Intracellular metabolites of human BT-474 breast cancer cells across a rotenone dose series (positive-mode HILIC)

BT-474 human breast cancer cells were treated for 24 hours with DMSO vehicle or with rotenone at concentrations from 0.05 to 40 µM, then extracted with cold methanol. The extracts were profiled by targeted LC-MS/MS in positive ion mode. Rotenone blocks mitochondrial Complex I, so NADH builds up and NAD+-dependent mitochondrial metabolism is impaired.

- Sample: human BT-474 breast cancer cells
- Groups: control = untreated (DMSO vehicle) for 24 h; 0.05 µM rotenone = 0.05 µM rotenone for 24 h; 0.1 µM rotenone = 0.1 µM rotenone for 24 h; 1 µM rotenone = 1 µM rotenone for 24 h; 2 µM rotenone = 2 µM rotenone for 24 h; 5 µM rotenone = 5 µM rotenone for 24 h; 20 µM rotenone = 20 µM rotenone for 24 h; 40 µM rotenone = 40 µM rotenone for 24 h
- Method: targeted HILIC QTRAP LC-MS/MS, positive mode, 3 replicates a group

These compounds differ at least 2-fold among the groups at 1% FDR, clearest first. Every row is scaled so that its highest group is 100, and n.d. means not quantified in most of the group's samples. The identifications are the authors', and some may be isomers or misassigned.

metabolite	control	0.05 µM rotenone	0.1 µM rotenone	1 µM rotenone	2 µM rotenone	5 µM rotenone	20 µM rotenone	40 µM rotenone
Lysine	18	50	56	76	82	85	95	100
Malonyl-CoA	100	24	20	16	18	21	25	25
4-Aminobenzoic acid	10	32	25	83	78	68	100	89
Citrulline	29	58	66	88	88	99	100	96
Valine	42	68	74	80	84	86	100	96
Pantothenic acid	100	57	52	47	49	55	63	60
NADH	32	76	72	66	93	91	99	100
Histidine	44	52	60	72	76	76	100	93
Threonine	39	42	45	53	57	63	100	83
Leucine	47	57	63	72	78	81	100	97
Tryptophan	49	60	68	77	80	80	100	99

NADH rises about three-fold over control, while malonyl-CoA falls to about a fifth to a quarter and pantothenic acid to about half. Several essential amino acids, including lysine, together with citrulline, increase steadily with dose; at the top doses citrulline is about three-fold and lysine more than five-fold higher than control. 4-Aminobenzoic acid also climbs strongly with dose.